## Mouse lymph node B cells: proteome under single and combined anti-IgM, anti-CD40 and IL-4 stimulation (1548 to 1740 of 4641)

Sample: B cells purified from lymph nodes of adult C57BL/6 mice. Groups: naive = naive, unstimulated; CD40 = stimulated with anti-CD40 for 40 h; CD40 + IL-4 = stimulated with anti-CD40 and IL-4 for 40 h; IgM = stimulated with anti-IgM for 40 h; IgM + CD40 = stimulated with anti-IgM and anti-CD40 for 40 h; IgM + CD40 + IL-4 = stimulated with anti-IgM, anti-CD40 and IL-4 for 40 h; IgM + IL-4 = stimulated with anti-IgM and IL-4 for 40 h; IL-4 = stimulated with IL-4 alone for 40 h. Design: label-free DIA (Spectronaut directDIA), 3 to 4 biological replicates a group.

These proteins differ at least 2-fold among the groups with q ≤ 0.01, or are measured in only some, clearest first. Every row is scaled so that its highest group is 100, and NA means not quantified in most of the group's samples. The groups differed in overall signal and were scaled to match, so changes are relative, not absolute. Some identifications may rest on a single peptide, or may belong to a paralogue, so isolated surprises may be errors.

| symbol | naive | CD40 | CD40 + IL-4 | IgM | IgM + CD40 | IgM + CD40 + IL-4 | IgM + IL-4 | IL-4 |
| --- | --- | --- | --- | --- | --- | --- | --- | --- |
| Ipo11 | 25 | 40 | 80 | 83 | 96 | 99 | 100 | 46 |
| Vcl | 72 | 79 | 33 | 100 | 79 | 46 | 48 | 52 |
| Fam241a | NA | 6 | 68 | 19 | 58 | 100 | 70 | 6 |
| Erlec1 | 39 | 22 | 74 | 35 | 29 | 51 | 68 | 100 |
| Timm8a1 | 15 | 40 | 28 | 71 | 100 | 83 | 42 | 25 |
| Pitpna | 81 | 87 | 61 | 50 | 41 | 43 | 50 | 100 |
| Naca | 32 | 54 | 51 | 88 | 100 | 82 | 70 | 43 |
| Fundc2 | 27 | 82 | 73 | 100 | 85 | 81 | 95 | 71 |
| Tmem163 | 51 | 44 | 22 | 25 | 31 | 11 | 15 | 100 |
| Ckap4 | 100 | 56 | 52 | 30 | 24 | 66 | 50 | 58 |
| Naa50 | 32 | 58 | 59 | 93 | 100 | 85 | 67 | 42 |
| Dtymk | 34 | 47 | 51 | 99 | 100 | 71 | 55 | 37 |
| Rplp1 | 13 | 49 | 55 | 56 | 74 | 100 | 97 | 32 |
| Socs1 | NA | NA | 96 | NA | 6 | 28 | 61 | 100 |
| Igsf8 | 7 | 74 | NA | 100 | 72 | 51 | 19 | NA |
| Mbnl3 | 24 | 48 | 85 | 100 | 90 | 89 | 97 | 44 |
| Frmd8 | 58 | 42 | 38 | 22 | 18 | 21 | 24 | 100 |
| Twf2 | 100 | 99 | 38 | 62 | 52 | 39 | 38 | 67 |
| Ikbkb | 100 | 77 | 48 | 47 | 39 | 39 | 42 | 73 |
| Mtmr14 | 26 | 43 | 64 | 94 | 100 | 47 | 41 | 29 |
| Ubap2l | 38 | 66 | 74 | 100 | 99 | 94 | 85 | 63 |
| Znf260 | 100 | NA | 22 | NA | NA | 9 | 5 | 30 |
| Bst2 | 22 | 11 | 100 | 19 | 55 | 60 | 48 | 64 |
| Map2k6 | 100 | 95 | 30 | 35 | 23 | 18 | 16 | 57 |
| Psmb10 | 86 | 87 | 76 | 39 | 41 | 37 | 42 | 100 |
| Mrps18c | 19 | 20 | 100 | 43 | 47 | 66 | 87 | 74 |
| Rbis | 15 | 30 | 81 | 50 | 77 | 59 | 100 | 59 |
| Eif2s1 | 36 | 65 | 67 | 90 | 100 | 93 | 73 | 51 |
| Hadhb | 100 | 80 | 53 | 52 | 50 | 40 | 38 | 72 |
| Paox | 35 | 25 | 49 | 77 | 76 | 100 | 97 | 45 |
| Prkacb | 100 | 67 | 43 | 44 | 34 | 35 | 39 | 58 |
| Narf | NA | NA | 100 | 17 | 27 | 47 | 79 | 4 |
| Ano6 | 66 | 100 | 58 | 38 | 35 | 30 | 33 | 89 |
| Mrpl57 | 19 | 35 | 65 | 91 | 100 | 84 | 70 | 34 |
| P18528 | 95 | 99 | 77 | 45 | 32 | 36 | 34 | 100 |
| Hdac10 | 100 | 80 | 32 | 41 | 30 | 31 | 31 | 58 |
| Ada | 60 | 47 | 100 | 22 | 36 | 43 | 38 | 48 |
| Hexb | 98 | 100 | 61 | 56 | 33 | 41 | 54 | 88 |
| Dhrs13 | NA | NA | 41 | 46 | 51 | 75 | 100 | 5 |
| Mrto4 | 35 | 54 | 64 | 88 | 100 | 89 | 71 | 43 |
| Dtx3l | 38 | 29 | 69 | 21 | 48 | 66 | 77 | 100 |
| Aldh1b1 | 33 | 29 | 56 | 11 | 24 | 19 | 30 | 100 |
| Rps19 | 31 | 65 | 72 | 100 | 97 | 86 | 70 | 54 |
| Srf | 100 | 28 | 12 | NA | 11 | 17 | NA | 20 |
| Ndufaf2 | 30 | 52 | 86 | 67 | 75 | 91 | 100 | 64 |
| Pigb | 92 | 100 | 80 | 13 | 15 | 26 | 14 | 49 |
| Gtf3a | NA | 15 | 65 | 56 | 62 | 81 | 100 | 28 |
| Bphl | 100 | 71 | 44 | 38 | 28 | 29 | 34 | 57 |
| Dcun1d5 | 40 | 56 | 45 | 78 | 100 | 77 | 66 | 30 |
| Eif3l | 41 | 61 | 60 | 99 | 100 | 83 | 67 | 47 |
| Slbp | NA | 38 | 63 | 95 | 100 | 83 | 72 | 24 |
| Noc4l | 31 | 50 | 66 | 78 | 100 | 91 | 64 | 42 |
| Asb6 | 17 | 20 | 100 | 46 | 86 | 77 | 63 | 16 |
| Lypla2 | 100 | 79 | 33 | 49 | 41 | 33 | 31 | 44 |
| Tf | 51 | 100 | 12 | 10 | 6 | 14 | 15 | 18 |
| Bdh1 | 28 | 33 | 70 | 65 | 86 | 100 | 81 | 39 |
| Nubp1 | 34 | 50 | 70 | 80 | 88 | 100 | 81 | 57 |
| Pcyox1l | 28 | 23 | 73 | 47 | 49 | 100 | 91 | 38 |
| Wdr3 | 36 | 61 | 65 | 84 | 100 | 82 | 65 | 42 |
| Eef1a2 | 36 | 61 | 58 | 100 | 89 | 76 | 67 | 66 |
| Tfb1m | 20 | 30 | 70 | 59 | 69 | 88 | 100 | 53 |
| Herc4 | 98 | 95 | 41 | 100 | 76 | 62 | 65 | 67 |
| Ythdf2 | 34 | 59 | 91 | 83 | 85 | 95 | 100 | 71 |
| Itpk1 | 15 | 18 | 81 | 46 | 77 | 86 | 100 | 53 |
| Sfxn2 | 100 | 44 | 36 | 25 | 24 | 21 | 22 | 52 |
| Mical1 | 100 | 80 | 47 | 45 | 35 | 38 | 43 | 76 |
| Ak4 | NA | NA | 60 | 23 | 66 | 100 | 94 | 6 |
| Kars1 | 40 | 71 | 70 | 97 | 100 | 90 | 72 | 52 |
| Lgals8 | 100 | 51 | 38 | 21 | NA | 17 | 21 | 41 |
| Wdr13 | 100 | 51 | 27 | 16 | NA | 23 | 38 | 54 |
| Gstm1 | 100 | 63 | 23 | 14 | 12 | 10 | 14 | 43 |
| Chka | 8 | NA | 26 | 100 | 97 | 50 | 62 | 24 |
| Polr1g | 33 | 65 | 89 | 74 | 100 | 90 | 77 | 54 |
| Tstd2 | NA | NA | 47 | 22 | 39 | 72 | 100 | 5 |
| Dennd3 | 100 | 56 | 18 | 7 | 13 | 15 | 6 | 40 |
| Ell2 | NA | NA | 28 | NA | NA | 100 | 77 | 11 |
| Tmem135 | NA | 5 | 80 | 12 | 16 | 40 | 100 | NA |
| Nfya | 100 | 43 | 32 | 31 | 39 | 31 | 29 | 42 |
| Ing1 | 83 | 55 | 77 | 18 | 25 | 30 | 63 | 100 |
| Rfc5 | 37 | 47 | 78 | 100 | 100 | 88 | 82 | 46 |
| Arsb | 100 | 14 | 68 | 15 | 11 | 17 | 28 | 43 |
| Acaca | 29 | 54 | 74 | 70 | 99 | 100 | 87 | 53 |
| Cdkn2aip | 100 | 79 | 45 | 40 | 34 | 38 | 44 | 71 |
| Ifi203 | 100 | 87 | 40 | 47 | 43 | 37 | 34 | 61 |
| Nufip1 | NA | 19 | 98 | 39 | 88 | 94 | 100 | 26 |
| Nudt16l1 | 100 | 83 | 41 | 75 | 67 | 47 | 38 | 42 |
| Specc1l | 15 | 29 | 100 | 55 | 75 | 87 | 83 | 60 |
| Clic4 | 31 | 60 | 100 | 55 | 81 | 89 | 81 | 93 |
| Rpl29 | 27 | 45 | 100 | 81 | 81 | 85 | 94 | 60 |
| Slc15a4 | 100 | 80 | 39 | 54 | 47 | 30 | 29 | 51 |
| Gm12250 | 21 | 27 | 100 | 18 | 66 | 55 | 48 | 90 |
| Cript | 100 | 66 | 60 | 43 | 36 | 41 | 52 | 100 |
| F13b | 78 | 100 | NA | 35 | NA | 13 | 6 | 8 |
| Acsl3 | 35 | 43 | 100 | 35 | 57 | 84 | 87 | 65 |
| Rpl23a | 37 | 68 | 67 | 100 | 99 | 89 | 78 | 57 |
| Rpl18a | 36 | 64 | 74 | 100 | 100 | 90 | 78 | 61 |
| Evl | 86 | 86 | 56 | 60 | 43 | 40 | 42 | 100 |
| Tysnd1 | NA | 18 | 92 | 55 | 76 | 65 | 100 | 36 |
| Mrps5 | 34 | 54 | 79 | 86 | 100 | 98 | 87 | 54 |
| Txndc5 | 34 | 42 | 52 | 100 | 72 | 82 | 93 | 55 |
| Rgs19 | 100 | 83 | 54 | 33 | 28 | 24 | 26 | 66 |
| Zng1 | 12 | 40 | 38 | 52 | 100 | 86 | 69 | 34 |
| Tsc22d4 | 100 | 86 | 49 | 41 | 35 | 41 | 45 | 82 |
| Rnaseh2b | 33 | 57 | 51 | 95 | 100 | 74 | 57 | 37 |
| Ccdc97 | 20 | 45 | 61 | 93 | 98 | 100 | 71 | 58 |
| Ctdsp1 | 87 | 90 | 35 | 59 | 42 | 15 | 18 | 100 |
| Pc | 24 | 38 | 93 | 28 | 31 | 81 | 100 | 75 |
| Usp34 | 25 | 37 | 64 | 80 | 83 | 94 | 100 | 50 |
| Camk2d | 77 | 65 | 45 | 51 | 35 | 36 | 43 | 100 |
| Cbx2 | NA | NA | 100 | NA | NA | 49 | 47 | 6 |
| Snn | 28 | 62 | 66 | 42 | 23 | 34 | 30 | 100 |
| Ubxn6 | 62 | 23 | 80 | 10 | 13 | 14 | 86 | 100 |
| Ckap5 | 43 | 52 | 67 | 92 | 90 | 100 | 98 | 56 |
| Rhot2 | 26 | 36 | 100 | 29 | 28 | 29 | 18 | 35 |
| Oasl1 | 100 | 34 | 12 | 16 | 21 | 17 | 17 | 26 |
| Usp3 | 100 | 63 | 38 | 43 | 47 | 36 | 31 | 44 |
| Hax1 | 26 | 35 | 71 | 65 | 100 | 84 | 71 | 46 |
| Abcc1 | 18 | 64 | 100 | 67 | 86 | 86 | 76 | 43 |
| Atrx | 40 | 47 | 70 | 73 | 64 | 92 | 100 | 55 |
| Gpr183 | 43 | 100 | 44 | 46 | 35 | 29 | 25 | 53 |
| Ldha | 24 | 31 | 56 | 63 | 100 | 87 | 74 | 26 |
| Arel1 | 37 | 26 | 55 | 16 | 12 | 24 | 40 | 100 |
| Rpsa | 31 | 61 | 65 | 96 | 100 | 93 | 81 | 46 |
| Lnpep | 100 | 80 | 40 | 59 | 51 | 34 | 34 | 62 |
| Eif2a | 37 | 55 | 79 | 91 | 100 | 97 | 95 | 60 |
| Eif3b | 36 | 66 | 63 | 95 | 100 | 85 | 68 | 48 |
| Ist1 | 100 | 99 | 50 | 55 | 43 | 43 | 42 | 81 |
| Galt | 100 | 86 | 33 | 39 | 32 | 32 | 31 | 54 |
| Npm1 | 33 | 62 | 91 | 84 | 100 | 100 | 88 | 54 |
| Uqcc1 | 21 | 35 | 97 | 76 | 73 | 81 | 100 | 68 |
| Lgals1 | 100 | 77 | 28 | 72 | 50 | 47 | 42 | 50 |
| Vwa5a | 49 | 49 | 100 | 30 | 31 | 59 | 52 | 72 |
| Gorasp1 | 42 | 19 | 100 | 42 | 44 | 61 | 63 | 82 |
| Git2 | 100 | 29 | 20 | 27 | 16 | 15 | 17 | 31 |
| Wdr37 | 74 | 76 | 65 | 40 | 21 | 30 | 48 | 100 |
| Syne3 | 100 | 64 | 33 | 36 | 29 | 35 | 35 | 65 |
| Clic1 | 91 | 100 | 47 | 56 | 43 | 40 | 39 | 74 |
| Tspan2 | NA | 13 | 59 | 34 | 33 | 56 | 100 | 47 |
| Rad54b | NA | NA | 23 | 83 | 100 | 68 | 55 | 8 |
| Ube2a | 31 | 18 | 69 | 93 | 100 | 91 | 84 | 56 |
| Ltv1 | 13 | 34 | 53 | 56 | 63 | 100 | 97 | 33 |
| Hlcs | 21 | NA | NA | 100 | 77 | 30 | 63 | 21 |
| Tbpl1 | 100 | 68 | 38 | 41 | 41 | 34 | 31 | 53 |
| Slc25a10 | 32 | 42 | 100 | 68 | 77 | 90 | 86 | 55 |
| Nectin1 | 14 | 47 | 16 | 56 | 71 | 100 | 89 | 8 |
| Dnajb12 | 22 | 69 | 92 | 94 | 92 | 84 | 100 | 79 |
| Septin9 | 53 | 54 | 32 | 100 | 80 | 54 | 59 | 45 |
| Snx11 | 37 | 71 | 34 | 92 | 100 | 35 | 36 | 27 |
| Srebf2 | NA | 12 | 78 | 81 | 100 | 75 | 97 | 36 |
| Rufy1 | 100 | 83 | 55 | 55 | 45 | 32 | 35 | 73 |
| Maff | NA | NA | 11 | NA | 100 | 85 | 38 | 8 |
| Esyt2 | 100 | 57 | 52 | 32 | 31 | 47 | 54 | 68 |
| Dpf2 | 100 | 68 | 44 | 53 | 50 | 40 | 38 | 50 |
| Cisd2 | 100 | 71 | 40 | 48 | 47 | 43 | 37 | 58 |
| Rxra | 47 | 46 | 35 | 100 | 99 | 62 | 46 | 15 |
| Batf | NA | 34 | 63 | 68 | 100 | 58 | 33 | 19 |
| Btf3 | 29 | 52 | 60 | 89 | 100 | 86 | 68 | 45 |
| Msi1 | 27 | 42 | 30 | 35 | 29 | 44 | 100 | 21 |
| Irf9 | 100 | 90 | 56 | 33 | 50 | 34 | 39 | 96 |
| Mtss1 | 60 | 73 | 35 | 33 | 20 | 24 | 44 | 100 |
| Ireb2 | 38 | 24 | 100 | 59 | 91 | 88 | 92 | 57 |
| Rack1 | 38 | 56 | 57 | 95 | 100 | 82 | 62 | 43 |
| Eif4h | 31 | 73 | 64 | 97 | 100 | 77 | 60 | 49 |
| Rps18 | 38 | 67 | 66 | 100 | 94 | 88 | 81 | 54 |
| P01786 | 89 | 81 | 89 | 40 | 28 | 36 | 22 | 100 |
| Dnaaf5 | 27 | 37 | 65 | 73 | 95 | 100 | 91 | 53 |
| Snx5 | 100 | 99 | 50 | 70 | 59 | 48 | 43 | 82 |
| Gabpb2 | 100 | 66 | 38 | 49 | 44 | 36 | 35 | 43 |
| Tpmt | 17 | 100 | 6 | 19 | 74 | 28 | 28 | 3 |
| Ppil4 | 100 | 60 | 37 | 38 | 39 | 37 | 37 | 48 |
| Wbp4 | 30 | 52 | 83 | 64 | 68 | 87 | 100 | 75 |
| Tmem214 | 35 | 47 | 100 | 66 | 66 | 89 | 94 | 74 |
| Tgs1 | 32 | 61 | 75 | 83 | 100 | 92 | 85 | 62 |
| Eef2 | 37 | 60 | 79 | 100 | 98 | 96 | 91 | 62 |
| Fastkd2 | 28 | 57 | 82 | 87 | 100 | 98 | 91 | 68 |
| Pgghg | 100 | 28 | NA | NA | NA | 5 | NA | 8 |
| Hivep1 | NA | 22 | 100 | 16 | 39 | 50 | 61 | 44 |
| Armt1 | 100 | 83 | 38 | 59 | 52 | 38 | 36 | 58 |
| Washc4 | 100 | 64 | 65 | 35 | 35 | 41 | 46 | 83 |
| Fzr1 | NA | 54 | 44 | 100 | 83 | 63 | 52 | 13 |
| Ncaph2 | NA | 15 | 98 | 100 | 94 | 95 | 83 | 16 |
| Akr1b1 | 100 | 79 | 44 | 48 | 42 | 36 | 38 | 71 |
| Ppp1r14b | 27 | 32 | 85 | 54 | 72 | 98 | 100 | 71 |
| Trmt11 | 77 | 100 | 31 | 43 | 57 | 38 | 25 | 20 |
| Ybx1 | 30 | 68 | 67 | 89 | 100 | 82 | 66 | 50 |
| Q9D2X8 | NA | NA | 56 | 10 | 40 | 89 | 100 | 26 |
| Pdcl3 | 38 | 70 | 55 | 100 | 100 | 85 | 60 | 41 |
| H4c1 | 86 | 100 | 36 | 62 | 50 | 36 | 29 | 43 |
| Tbl2 | 35 | 55 | 99 | 78 | 81 | 100 | 97 | 66 |
| Dnajc3 | 34 | 46 | 100 | 66 | 62 | 84 | 88 | 90 |
| Tagap | NA | 9 | 67 | 21 | 73 | 100 | 83 | 28 |
| Plpbp | 100 | 78 | 50 | 48 | 40 | 39 | 42 | 75 |
| Il5ra | NA | NA | 88 | 13 | NA | 100 | 17 | NA |